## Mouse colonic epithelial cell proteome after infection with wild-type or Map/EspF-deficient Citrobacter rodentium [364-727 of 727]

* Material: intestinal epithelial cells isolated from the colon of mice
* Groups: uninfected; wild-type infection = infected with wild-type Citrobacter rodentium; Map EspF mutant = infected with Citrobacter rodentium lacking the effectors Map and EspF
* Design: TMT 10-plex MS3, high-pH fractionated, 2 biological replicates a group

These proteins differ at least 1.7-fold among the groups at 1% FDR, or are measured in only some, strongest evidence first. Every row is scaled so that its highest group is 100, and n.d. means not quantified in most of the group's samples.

* Mettl7a1: uninfected = 100, wild-type infection = 48, Map EspF mutant = 73
* Nqo1: uninfected = 100, wild-type infection = 49, Map EspF mutant = 69
* Dhrs11: uninfected = 100, wild-type infection = 47, Map EspF mutant = 74
* Pip4k2a: uninfected = 100, wild-type infection = 48, Map EspF mutant = 80
* Nek3: uninfected = 100, wild-type infection = 50, Map EspF mutant = 69
* Nol11: uninfected = 50, wild-type infection = 100, Map EspF mutant = 72
* Bcam: uninfected = 100, wild-type infection = 50, Map EspF mutant = 64
* Nom1: uninfected = 50, wild-type infection = 100, Map EspF mutant = 71
* Blvrb: uninfected = 100, wild-type infection = 50, Map EspF mutant = 78
* Cd38: uninfected = 49, wild-type infection = 100, Map EspF mutant = 79
* Gde1: uninfected = 100, wild-type infection = 48, Map EspF mutant = 65
* Cpq: uninfected = 100, wild-type infection = 46, Map EspF mutant = 69
* Nol7: uninfected = 49, wild-type infection = 100, Map EspF mutant = 67
* Suv39h1: uninfected = 50, wild-type infection = 100, Map EspF mutant = 66
* Ncapg: uninfected = 49, wild-type infection = 100, Map EspF mutant = 79
* Clec3b: uninfected = 100, wild-type infection = 51, Map EspF mutant = 72
* Ly6m: uninfected = 47, wild-type infection = 100, Map EspF mutant = 67
* Cryz: uninfected = 100, wild-type infection = 51, Map EspF mutant = 77
* Cndp2: uninfected = 100, wild-type infection = 51, Map EspF mutant = 77
* Gsdmc3: uninfected = 100, wild-type infection = 46, Map EspF mutant = 98
* Casc3: uninfected = 47, wild-type infection = 100, Map EspF mutant = 73
* Ddx56: uninfected = 50, wild-type infection = 100, Map EspF mutant = 72
* Igkv6-13: uninfected = 85, wild-type infection = 51, Map EspF mutant = 100
* Otud5: uninfected = 44, wild-type infection = 100, Map EspF mutant = 63
* Cyp2d10: uninfected = 100, wild-type infection = 48, Map EspF mutant = 97
* Cygb: uninfected = 100, wild-type infection = 51, Map EspF mutant = 67
* Aldh7a1: uninfected = 100, wild-type infection = 49, Map EspF mutant = 72
* Scrn2: uninfected = 100, wild-type infection = 50, Map EspF mutant = 70
* Col15a1: uninfected = 100, wild-type infection = 49, Map EspF mutant = 74
* Ckap4: uninfected = 51, wild-type infection = 100, Map EspF mutant = 70
* Flna: uninfected = 100, wild-type infection = 51, Map EspF mutant = 71
* Ctse: uninfected = 100, wild-type infection = 51, Map EspF mutant = 77
* Rif1: uninfected = 51, wild-type infection = 100, Map EspF mutant = 70
* Clic4: uninfected = 100, wild-type infection = 49, Map EspF mutant = 68
* Qdpr: uninfected = 100, wild-type infection = 50, Map EspF mutant = 69
* Rims1: uninfected = 100, wild-type infection = 50, Map EspF mutant = 64
* Acyp1: uninfected = 100, wild-type infection = 51, Map EspF mutant = 71
* Cryl1: uninfected = 100, wild-type infection = 49, Map EspF mutant = 70
* Fahd1: uninfected = 100, wild-type infection = 47, Map EspF mutant = 76
* Ppcdc: uninfected = 100, wild-type infection = 51, Map EspF mutant = 64
* Bop1: uninfected = 51, wild-type infection = 100, Map EspF mutant = 74
* Iah1: uninfected = 100, wild-type infection = 51, Map EspF mutant = 72
* Serpinb6a: uninfected = 100, wild-type infection = 49, Map EspF mutant = 66
* Zfp106: uninfected = 51, wild-type infection = 100, Map EspF mutant = 69
* Polr1b: uninfected = 51, wild-type infection = 100, Map EspF mutant = 75
* Prdx5: uninfected = 100, wild-type infection = 51, Map EspF mutant = 72
* Capn2: uninfected = 100, wild-type infection = 51, Map EspF mutant = 72
* Pgp: uninfected = 100, wild-type infection = 51, Map EspF mutant = 69
* Gstm4: uninfected = 100, wild-type infection = 51, Map EspF mutant = 67
* Apoc1: uninfected = 48, wild-type infection = 100, Map EspF mutant = 53
* Gstm3: uninfected = 100, wild-type infection = 52, Map EspF mutant = 68
* Tesk2: uninfected = 100, wild-type infection = 51, Map EspF mutant = 65
* Chaf1a: uninfected = 51, wild-type infection = 100, Map EspF mutant = 71
* Enoph1: uninfected = 100, wild-type infection = 50, Map EspF mutant = 70
* Tapbp: uninfected = 51, wild-type infection = 100, Map EspF mutant = 91
* Lamb2: uninfected = 100, wild-type infection = 52, Map EspF mutant = 77
* Jarid2: uninfected = 51, wild-type infection = 100, Map EspF mutant = 70
* Fus: uninfected = 46, wild-type infection = 100, Map EspF mutant = 72
* Slc26a2: uninfected = 100, wild-type infection = 48, Map EspF mutant = 65
* Nkrf: uninfected = 52, wild-type infection = 100, Map EspF mutant = 74
* Pphln1: uninfected = 51, wild-type infection = 100, Map EspF mutant = 75
* Gdi1: uninfected = 100, wild-type infection = 49, Map EspF mutant = 64
* Parva: uninfected = 100, wild-type infection = 51, Map EspF mutant = 74
* Stk17b: uninfected = 100, wild-type infection = 50, Map EspF mutant = 74
* Creld2: uninfected = 52, wild-type infection = 100, Map EspF mutant = 73
* Rpl7l1: uninfected = 50, wild-type infection = 100, Map EspF mutant = 67
* Dclk1: uninfected = 100, wild-type infection = 52, Map EspF mutant = 70
* Sult1d1: uninfected = 100, wild-type infection = 52, Map EspF mutant = 74
* Alpk1: uninfected = 80, wild-type infection = 49, Map EspF mutant = 100
* Tpk1: uninfected = 100, wild-type infection = 52, Map EspF mutant = 78
* Rrm1: uninfected = 48, wild-type infection = 100, Map EspF mutant = 78
* Card19: uninfected = 100, wild-type infection = 50, Map EspF mutant = 73
* Pfkm: uninfected = 100, wild-type infection = 52, Map EspF mutant = 72
* Gstp1: uninfected = 100, wild-type infection = 52, Map EspF mutant = 79
* Cdk1: uninfected = 49, wild-type infection = 100, Map EspF mutant = 68
* Pbxip1: uninfected = 52, wild-type infection = 100, Map EspF mutant = 82
* Tcf12: uninfected = 50, wild-type infection = 100, Map EspF mutant = 66
* Nrbf2: uninfected = 52, wild-type infection = 100, Map EspF mutant = 63
* Acap2: uninfected = 100, wild-type infection = 52, Map EspF mutant = 71
* Hmgcr: uninfected = 51, wild-type infection = 100, Map EspF mutant = 62
* Nufip2: uninfected = 52, wild-type infection = 100, Map EspF mutant = 68
* Chp2: uninfected = 100, wild-type infection = 50, Map EspF mutant = 66
* Nid2: uninfected = 100, wild-type infection = 51, Map EspF mutant = 76
* Spon2: uninfected = 100, wild-type infection = 51, Map EspF mutant = 63
* Atp12a: uninfected = 100, wild-type infection = 48, Map EspF mutant = 74
* Clybl: uninfected = 100, wild-type infection = 51, Map EspF mutant = 69
* Aldob: uninfected = 100, wild-type infection = 49, Map EspF mutant = 70
* Ddx21: uninfected = 52, wild-type infection = 100, Map EspF mutant = 69
* Hexb: uninfected = 100, wild-type infection = 46, Map EspF mutant = 73
* Cip2a: uninfected = 47, wild-type infection = 100, Map EspF mutant = 79
* Nsa2: uninfected = 50, wild-type infection = 100, Map EspF mutant = 67
* Pum3: uninfected = 50, wild-type infection = 100, Map EspF mutant = 69
* Tspan33: uninfected = 100, wild-type infection = 50, Map EspF mutant = 72
* Irgm2: uninfected = 49, wild-type infection = 100, Map EspF mutant = 88
* Cyp2j6: uninfected = 53, wild-type infection = 100, Map EspF mutant = 78
* Nmnat3: uninfected = 100, wild-type infection = 51, Map EspF mutant = 78
* Nip7: uninfected = 51, wild-type infection = 100, Map EspF mutant = 82
* Mak16: uninfected = 53, wild-type infection = 100, Map EspF mutant = 77
* Plcl1: uninfected = 100, wild-type infection = 51, Map EspF mutant = 69
* Pura: uninfected = 100, wild-type infection = 53, Map EspF mutant = 70
* Pdxk: uninfected = 100, wild-type infection = 46, Map EspF mutant = 67
* Sardh: uninfected = 100, wild-type infection = 51, Map EspF mutant = 63
* Sod3: uninfected = 100, wild-type infection = 51, Map EspF mutant = 68
* Flnc: uninfected = 100, wild-type infection = 53, Map EspF mutant = 72
* Pqbp1: uninfected = 49, wild-type infection = 100, Map EspF mutant = 77
* Fhit: uninfected = 100, wild-type infection = 51, Map EspF mutant = 71
* Sbno2: uninfected = 50, wild-type infection = 100, Map EspF mutant = 78
* Plekhg6: uninfected = 100, wild-type infection = 48, Map EspF mutant = 68
* Cstb: uninfected = 100, wild-type infection = 52, Map EspF mutant = 73
* Bach1: uninfected = 53, wild-type infection = 100, Map EspF mutant = 80
* Sorbs1: uninfected = 100, wild-type infection = 52, Map EspF mutant = 70
* Wdr45b: uninfected = 100, wild-type infection = 51, Map EspF mutant = 62
* Ncapd2: uninfected = 52, wild-type infection = 100, Map EspF mutant = 78
* Rras: uninfected = 100, wild-type infection = 50, Map EspF mutant = 66
* Ldlr: uninfected = 52, wild-type infection = 100, Map EspF mutant = 69
* Shisa2: uninfected = 100, wild-type infection = 54, Map EspF mutant = 81
* Ak1: uninfected = 100, wild-type infection = 51, Map EspF mutant = 70
* Macrod1: uninfected = 100, wild-type infection = 51, Map EspF mutant = 72
* Wdr3: uninfected = 52, wild-type infection = 100, Map EspF mutant = 70
* Alyref: uninfected = 52, wild-type infection = 100, Map EspF mutant = 71
* Gabarapl1: uninfected = 100, wild-type infection = 53, Map EspF mutant = 71
* Mcub: uninfected = 52, wild-type infection = 100, Map EspF mutant = 67
* Ube2srt: uninfected = 50, wild-type infection = 100, Map EspF mutant = 66
* Eml2: uninfected = 100, wild-type infection = 52, Map EspF mutant = 69
* Ak4: uninfected = 53, wild-type infection = 100, Map EspF mutant = 76
* Ss18: uninfected = 53, wild-type infection = 100, Map EspF mutant = 74
* Ezh2: uninfected = 52, wild-type infection = 100, Map EspF mutant = 72
* Smc4: uninfected = 52, wild-type infection = 100, Map EspF mutant = 78
* Brix1: uninfected = 52, wild-type infection = 100, Map EspF mutant = 74
* Ccdc86: uninfected = 52, wild-type infection = 100, Map EspF mutant = 67
* Armcx3: uninfected = 53, wild-type infection = 100, Map EspF mutant = 74
* Aatf: uninfected = 53, wild-type infection = 100, Map EspF mutant = 74
* Ppm1f: uninfected = 100, wild-type infection = 52, Map EspF mutant = 79
* Prr12: uninfected = 54, wild-type infection = 100, Map EspF mutant = 80
* Aoc3: uninfected = 100, wild-type infection = 54, Map EspF mutant = 68
* Lrmp: uninfected = 100, wild-type infection = 53, Map EspF mutant = 83
* Pdp2: uninfected = 100, wild-type infection = 51, Map EspF mutant = 76
* Kif20a: uninfected = 54, wild-type infection = 100, Map EspF mutant = 71
* Thbs3: uninfected = 100, wild-type infection = 54, Map EspF mutant = 80
* Serpina3n: uninfected = 100, wild-type infection = 51, Map EspF mutant = 64
* Urb1: uninfected = 53, wild-type infection = 100, Map EspF mutant = 73
* Lzts3: uninfected = 54, wild-type infection = 100, Map EspF mutant = 79
* Irgm1: uninfected = 52, wild-type infection = 100, Map EspF mutant = 84
* Nudt16: uninfected = 100, wild-type infection = 55, Map EspF mutant = 72
* Serpinb6b: uninfected = 100, wild-type infection = 52, Map EspF mutant = 61
* Rrp9: uninfected = 54, wild-type infection = 100, Map EspF mutant = 77
* Nsrp1: uninfected = 50, wild-type infection = 100, Map EspF mutant = 66
* Elovl1: uninfected = 54, wild-type infection = 100, Map EspF mutant = 71
* Utp18: uninfected = 54, wild-type infection = 100, Map EspF mutant = 73
* Cdh13: uninfected = 100, wild-type infection = 52, Map EspF mutant = 68
* Ttf2: uninfected = 51, wild-type infection = 100, Map EspF mutant = 78
* Ldah: uninfected = 53, wild-type infection = 100, Map EspF mutant = 76
* Sult1a1: uninfected = 100, wild-type infection = 55, Map EspF mutant = 78
* Wdr43: uninfected = 54, wild-type infection = 100, Map EspF mutant = 74
* Imp4: uninfected = 51, wild-type infection = 100, Map EspF mutant = 64
* Slfn9: uninfected = 53, wild-type infection = 100, Map EspF mutant = 69
* Gucy1b1: uninfected = 100, wild-type infection = 53, Map EspF mutant = 73
* Nusap1: uninfected = 55, wild-type infection = 100, Map EspF mutant = 70
* Mettl26: uninfected = 100, wild-type infection = 55, Map EspF mutant = 72
* Gstt3: uninfected = 100, wild-type infection = 55, Map EspF mutant = 75
* Slc25a20: uninfected = 100, wild-type infection = 53, Map EspF mutant = 71
* QNG1: uninfected = 100, wild-type infection = 53, Map EspF mutant = 69
* Eral1: uninfected = 54, wild-type infection = 100, Map EspF mutant = 73
* B2m: uninfected = 55, wild-type infection = 100, Map EspF mutant = 96
* Rrp7a: uninfected = 52, wild-type infection = 100, Map EspF mutant = 73
* H2-T23: uninfected = 54, wild-type infection = 100, Map EspF mutant = 87
* Tnrc6b: uninfected = 55, wild-type infection = 100, Map EspF mutant = 76
* Akr1b10: uninfected = 100, wild-type infection = 55, Map EspF mutant = 67
* Imp3: uninfected = 54, wild-type infection = 100, Map EspF mutant = 71
* Rfx5: uninfected = 52, wild-type infection = 100, Map EspF mutant = 74
* Nucb2: uninfected = 55, wild-type infection = 100, Map EspF mutant = 72
* Nol6: uninfected = 55, wild-type infection = 100, Map EspF mutant = 76
* Rimoc1: uninfected = 100, wild-type infection = 55, Map EspF mutant = 70
* Gnao1: uninfected = 100, wild-type infection = 54, Map EspF mutant = 77
* Akr1b8: uninfected = 100, wild-type infection = 55, Map EspF mutant = 71
* Cd44: uninfected = 52, wild-type infection = 100, Map EspF mutant = 67
* Gpx4: uninfected = 100, wild-type infection = 55, Map EspF mutant = 68
* Cyp27a1: uninfected = 100, wild-type infection = 51, Map EspF mutant = 82
* Efemp1: uninfected = 100, wild-type infection = 54, Map EspF mutant = 78
* Nid1: uninfected = 100, wild-type infection = 55, Map EspF mutant = 77
* Wbp11: uninfected = 53, wild-type infection = 100, Map EspF mutant = 80
* Fer1l6: uninfected = 100, wild-type infection = 55, Map EspF mutant = 70
* Apoa1: uninfected = 53, wild-type infection = 100, Map EspF mutant = 61
* Capns1: uninfected = 100, wild-type infection = 55, Map EspF mutant = 70
* Lpo: uninfected = 55, wild-type infection = 100, Map EspF mutant = 68
* Wdr12: uninfected = 55, wild-type infection = 100, Map EspF mutant = 71
* Foxk2: uninfected = 55, wild-type infection = 100, Map EspF mutant = 76
* Sts: uninfected = 100, wild-type infection = 49, Map EspF mutant = 67
* Ddx10: uninfected = 54, wild-type infection = 100, Map EspF mutant = 71
* Cetn3: uninfected = 55, wild-type infection = 100, Map EspF mutant = 74
* Mid1ip1: uninfected = 54, wild-type infection = 100, Map EspF mutant = 77
* Hao2: uninfected = 100, wild-type infection = 53, Map EspF mutant = 74
* Zg16: uninfected = 100, wild-type infection = 51, Map EspF mutant = 78
* Dcun1d2: uninfected = 100, wild-type infection = 55, Map EspF mutant = 80
* Pls3: uninfected = 100, wild-type infection = 55, Map EspF mutant = 72
* Nat10: uninfected = 55, wild-type infection = 100, Map EspF mutant = 74
* Npat: uninfected = 56, wild-type infection = 100, Map EspF mutant = 70
* Vma12: uninfected = 55, wild-type infection = 100, Map EspF mutant = 72
* Nfkbiz: uninfected = 51, wild-type infection = 100, Map EspF mutant = 78
* Dhx37: uninfected = 55, wild-type infection = 100, Map EspF mutant = 79
* Stmn1: uninfected = 51, wild-type infection = 100, Map EspF mutant = 80
* Plod3: uninfected = 52, wild-type infection = 100, Map EspF mutant = 85
* Cep43: uninfected = 56, wild-type infection = 100, Map EspF mutant = 73
* Kpna2: uninfected = 56, wild-type infection = 100, Map EspF mutant = 66
* Cpa3: uninfected = 100, wild-type infection = 56, Map EspF mutant = 79
* Utp4: uninfected = 56, wild-type infection = 100, Map EspF mutant = 75
* Utp3: uninfected = 53, wild-type infection = 100, Map EspF mutant = 65
* Adprs: uninfected = 100, wild-type infection = 55, Map EspF mutant = 73
* Morf4l2: uninfected = 55, wild-type infection = 100, Map EspF mutant = 69
* Abhd14b: uninfected = 100, wild-type infection = 54, Map EspF mutant = 77
* Ppp1r14a: uninfected = 100, wild-type infection = 55, Map EspF mutant = 70
* Purb: uninfected = 100, wild-type infection = 56, Map EspF mutant = 74
* Pcx: uninfected = 100, wild-type infection = 55, Map EspF mutant = 81
* Dhdds: uninfected = 56, wild-type infection = 100, Map EspF mutant = 72
* Cyp2s1: uninfected = 100, wild-type infection = 53, Map EspF mutant = 76
* Prdx2: uninfected = 100, wild-type infection = 56, Map EspF mutant = 78
* Fut2: uninfected = 54, wild-type infection = 100, Map EspF mutant = 70
* Sde2: uninfected = 53, wild-type infection = 100, Map EspF mutant = 76
* Abca12: uninfected = 51, wild-type infection = 100, Map EspF mutant = 51
* Rbks: uninfected = 100, wild-type infection = 54, Map EspF mutant = 74
* Akr1a1: uninfected = 100, wild-type infection = 55, Map EspF mutant = 76
* Celsr1: uninfected = 55, wild-type infection = 100, Map EspF mutant = 83
* Ubl4a: uninfected = 55, wild-type infection = 100, Map EspF mutant = 75
* Asl: uninfected = 100, wild-type infection = 51, Map EspF mutant = 72
* Nt5c3b: uninfected = 100, wild-type infection = 55, Map EspF mutant = 73
* Xylb: uninfected = 100, wild-type infection = 52, Map EspF mutant = 67
* Cda: uninfected = 100, wild-type infection = 56, Map EspF mutant = 75
* Tent4b: uninfected = 56, wild-type infection = 100, Map EspF mutant = 73
* Nqo2: uninfected = 100, wild-type infection = 56, Map EspF mutant = 76
* Mep1a: uninfected = 100, wild-type infection = 55, Map EspF mutant = 76
* Tcof1: uninfected = 56, wild-type infection = 100, Map EspF mutant = 71
* Epb41l1: uninfected = 100, wild-type infection = 56, Map EspF mutant = 77
* Fdxr: uninfected = 100, wild-type infection = 55, Map EspF mutant = 74
* Septin6: uninfected = 100, wild-type infection = 56, Map EspF mutant = 86
* Hbb-bs: uninfected = 84, wild-type infection = 56, Map EspF mutant = 100
* Prkcd: uninfected = 100, wild-type infection = 56, Map EspF mutant = 81
* Dpysl2: uninfected = 100, wild-type infection = 54, Map EspF mutant = 69
* Ggps1: uninfected = 100, wild-type infection = 56, Map EspF mutant = 70
* Lama2: uninfected = 100, wild-type infection = 54, Map EspF mutant = 75
* Gnpda1: uninfected = 100, wild-type infection = 54, Map EspF mutant = 69
* Lsg1: uninfected = 54, wild-type infection = 100, Map EspF mutant = 71
* Stom: uninfected = 53, wild-type infection = 100, Map EspF mutant = 69
* Serpina1a: uninfected = 100, wild-type infection = 51, Map EspF mutant = 66
* Ybx2: uninfected = 100, wild-type infection = 56, Map EspF mutant = 82
* Pcbd1: uninfected = 100, wild-type infection = 55, Map EspF mutant = 68
* Plin4: uninfected = 100, wild-type infection = 54, Map EspF mutant = 77
* Tapbpl: uninfected = 57, wild-type infection = 100, Map EspF mutant = 78
* Haus1: uninfected = 57, wild-type infection = 100, Map EspF mutant = 82
* Spon1: uninfected = 100, wild-type infection = 57, Map EspF mutant = 76
* Cth: uninfected = 100, wild-type infection = 56, Map EspF mutant = 79
* Park7: uninfected = 100, wild-type infection = 56, Map EspF mutant = 78
* Apoa2: uninfected = 54, wild-type infection = 100, Map EspF mutant = 73
* Mdc1: uninfected = 56, wild-type infection = 100, Map EspF mutant = 74
* Cd9: uninfected = 100, wild-type infection = 51, Map EspF mutant = 72
* Lpcat4: uninfected = 55, wild-type infection = 100, Map EspF mutant = 74
* Tmem143: uninfected = 100, wild-type infection = 55, Map EspF mutant = 74
* Cd109: uninfected = 100, wild-type infection = 55, Map EspF mutant = 66
* Nudt4: uninfected = 100, wild-type infection = 56, Map EspF mutant = 79
* Kank1: uninfected = 57, wild-type infection = 100, Map EspF mutant = 77
* Tpmt: uninfected = 100, wild-type infection = 55, Map EspF mutant = 73
* Parp14: uninfected = 56, wild-type infection = 100, Map EspF mutant = 86
* Gpd1: uninfected = 100, wild-type infection = 56, Map EspF mutant = 73
* Fastkd5: uninfected = 57, wild-type infection = 100, Map EspF mutant = 82
* Tgfbi: uninfected = 100, wild-type infection = 55, Map EspF mutant = 72
* Cab39l: uninfected = 100, wild-type infection = 57, Map EspF mutant = 74
* Rpf1: uninfected = 52, wild-type infection = 100, Map EspF mutant = 67
* Nat2: uninfected = 100, wild-type infection = 57, Map EspF mutant = 67
* Pagr1a: uninfected = 53, wild-type infection = 100, Map EspF mutant = 82
* Ckm: uninfected = 100, wild-type infection = 52, Map EspF mutant = 70
* Abt1: uninfected = 55, wild-type infection = 100, Map EspF mutant = 72
* Olfml3: uninfected = 100, wild-type infection = 57, Map EspF mutant = 85
* Adi1: uninfected = 100, wild-type infection = 54, Map EspF mutant = 76
* Cebpg: uninfected = 54, wild-type infection = 100, Map EspF mutant = 74
* Mif4gd: uninfected = 100, wild-type infection = 57, Map EspF mutant = 73
* Col6a1: uninfected = 100, wild-type infection = 57, Map EspF mutant = 79
* Mrto4: uninfected = 52, wild-type infection = 100, Map EspF mutant = 71
* Calb2: uninfected = 100, wild-type infection = 55, Map EspF mutant = 71
* Hnrnpdl: uninfected = 52, wild-type infection = 100, Map EspF mutant = 80
* Gm2a: uninfected = 100, wild-type infection = 54, Map EspF mutant = 84
* Lrrc59: uninfected = 57, wild-type infection = 100, Map EspF mutant = 71
* Nhlrc2: uninfected = 100, wild-type infection = 56, Map EspF mutant = 74
* Septin8: uninfected = 100, wild-type infection = 56, Map EspF mutant = 73
* Smc2: uninfected = 56, wild-type infection = 100, Map EspF mutant = 82
* Ces1d: uninfected = 100, wild-type infection = 54, Map EspF mutant = 81
* Ighg1: uninfected = 100, wild-type infection = 54, Map EspF mutant = 64
* Akap1: uninfected = 58, wild-type infection = 100, Map EspF mutant = 77
* Serpina3m: uninfected = 100, wild-type infection = 58, Map EspF mutant = 63
* Sirt5: uninfected = 100, wild-type infection = 57, Map EspF mutant = 75
* Adsl: uninfected = 100, wild-type infection = 57, Map EspF mutant = 75
* Akr1c13: uninfected = 100, wild-type infection = 57, Map EspF mutant = 73
* Ccdc137: uninfected = 53, wild-type infection = 100, Map EspF mutant = 63
* Fth1: uninfected = 100, wild-type infection = 54, Map EspF mutant = 77
* Nsd2: uninfected = 57, wild-type infection = 100, Map EspF mutant = 72
* Nvl: uninfected = 58, wild-type infection = 100, Map EspF mutant = 78
* Lcmt1: uninfected = 100, wild-type infection = 57, Map EspF mutant = 76
* Cenpc: uninfected = 56, wild-type infection = 100, Map EspF mutant = 78
* Amdhd2: uninfected = 100, wild-type infection = 55, Map EspF mutant = 80
* Kctd12: uninfected = 100, wild-type infection = 56, Map EspF mutant = 73
* Q91Z58 Uncharacterized protein C6orf132 homolog: uninfected = 55, wild-type infection = 100, Map EspF mutant = 78
* Rpf2: uninfected = 55, wild-type infection = 100, Map EspF mutant = 76
* Sdhaf2: uninfected = 56, wild-type infection = 100, Map EspF mutant = 80
* Cit: uninfected = 55, wild-type infection = 100, Map EspF mutant = 60
* Hpgd: uninfected = 100, wild-type infection = 57, Map EspF mutant = 80
* Anxa9: uninfected = 100, wild-type infection = 56, Map EspF mutant = 76
* Thbd: uninfected = 100, wild-type infection = 53, Map EspF mutant = 76
* S100a6: uninfected = 100, wild-type infection = 55, Map EspF mutant = 81
* Nob1: uninfected = 56, wild-type infection = 100, Map EspF mutant = 73
* Lgals3: uninfected = 100, wild-type infection = 57, Map EspF mutant = 80
* Cisd3: uninfected = 100, wild-type infection = 52, Map EspF mutant = 73
* Neu1: uninfected = 100, wild-type infection = 55, Map EspF mutant = 76
* Matn2: uninfected = 100, wild-type infection = 58, Map EspF mutant = 80
* Nab1: uninfected = 58, wild-type infection = 100, Map EspF mutant = 79
* Phf23: uninfected = 54, wild-type infection = 100, Map EspF mutant = 76
* Fahd2a: uninfected = 100, wild-type infection = 56, Map EspF mutant = 76
* Agl: uninfected = 100, wild-type infection = 55, Map EspF mutant = 69
* Acadm: uninfected = 100, wild-type infection = 55, Map EspF mutant = 77
* Srek1ip1: uninfected = 55, wild-type infection = 100, Map EspF mutant = 69
* Lims2: uninfected = 100, wild-type infection = 55, Map EspF mutant = 68
* Slc4a1: uninfected = 100, wild-type infection = 57, Map EspF mutant = 99
* Snw1: uninfected = 58, wild-type infection = 100, Map EspF mutant = 76
* Gins3: uninfected = 56, wild-type infection = 100, Map EspF mutant = 78
* Sptb: uninfected = 94, wild-type infection = 56, Map EspF mutant = 100
* Pla2g15: uninfected = 100, wild-type infection = 57, Map EspF mutant = 72
* Galk2: uninfected = 100, wild-type infection = 56, Map EspF mutant = 67
* Fndc3b: uninfected = 57, wild-type infection = 100, Map EspF mutant = 69
* Dcps: uninfected = 100, wild-type infection = 57, Map EspF mutant = 82
* Mapre3: uninfected = 100, wild-type infection = 57, Map EspF mutant = 77
* Hspb6: uninfected = 100, wild-type infection = 56, Map EspF mutant = 74
* Fech: uninfected = 100, wild-type infection = 55, Map EspF mutant = 79
* Dmac2l: uninfected = 100, wild-type infection = 56, Map EspF mutant = 82
* Slc49a4: uninfected = 55, wild-type infection = 100, Map EspF mutant = 82
* Acad10: uninfected = 100, wild-type infection = 57, Map EspF mutant = 77
* Mphosph6: uninfected = 57, wild-type infection = 100, Map EspF mutant = 78
* Sdsl: uninfected = 100, wild-type infection = 58, Map EspF mutant = 75
* Ceacam10: uninfected = 58, wild-type infection = 100, Map EspF mutant = 95
* Fam193b: uninfected = 54, wild-type infection = 100, Map EspF mutant = 64
* Acss2: uninfected = 100, wild-type infection = 56, Map EspF mutant = 76
* Pdlim3: uninfected = 100, wild-type infection = 57, Map EspF mutant = 73
* Maoa: uninfected = 100, wild-type infection = 57, Map EspF mutant = 75
* Etfdh: uninfected = 100, wild-type infection = 57, Map EspF mutant = 73
* Noxa1: uninfected = 57, wild-type infection = 100, Map EspF mutant = 76
* Ywhab: uninfected = 100, wild-type infection = 56, Map EspF mutant = 76
* Csrp1: uninfected = 100, wild-type infection = 55, Map EspF mutant = 72
* Cryzl2: uninfected = 100, wild-type infection = 56, Map EspF mutant = 71
* Ccser2: uninfected = 57, wild-type infection = 100, Map EspF mutant = 74
* Fam83c: uninfected = 57, wild-type infection = 92, Map EspF mutant = 100
* Aldh1a1: uninfected = 100, wild-type infection = 57, Map EspF mutant = 70
* Lig1: uninfected = 58, wild-type infection = 100, Map EspF mutant = 78
* Nit1: uninfected = 100, wild-type infection = 57, Map EspF mutant = 96
* Ak3: uninfected = 100, wild-type infection = 58, Map EspF mutant = 79
* Lgals1: uninfected = 100, wild-type infection = 56, Map EspF mutant = 67
* Pdlim4: uninfected = 100, wild-type infection = 56, Map EspF mutant = 79
* Snrpc: uninfected = 57, wild-type infection = 100, Map EspF mutant = 78
* Rnf115: uninfected = 57, wild-type infection = 100, Map EspF mutant = 71
* Irf8: uninfected = 58, wild-type infection = 100, Map EspF mutant = 83
* Pcca: uninfected = 100, wild-type infection = 56, Map EspF mutant = 77
* Col12a1: uninfected = 100, wild-type infection = 58, Map EspF mutant = 70
* Ggact: uninfected = 100, wild-type infection = 57, Map EspF mutant = 77
* Tnc: uninfected = 100, wild-type infection = 56, Map EspF mutant = 64
* Serpinb1a: uninfected = 100, wild-type infection = 57, Map EspF mutant = 75
* Cyfip1: uninfected = 100, wild-type infection = 59, Map EspF mutant = 57
* Qtrt2: uninfected = 100, wild-type infection = 57, Map EspF mutant = 69
* Pccb: uninfected = 100, wild-type infection = 57, Map EspF mutant = 80
* Utp25: uninfected = 58, wild-type infection = 100, Map EspF mutant = 79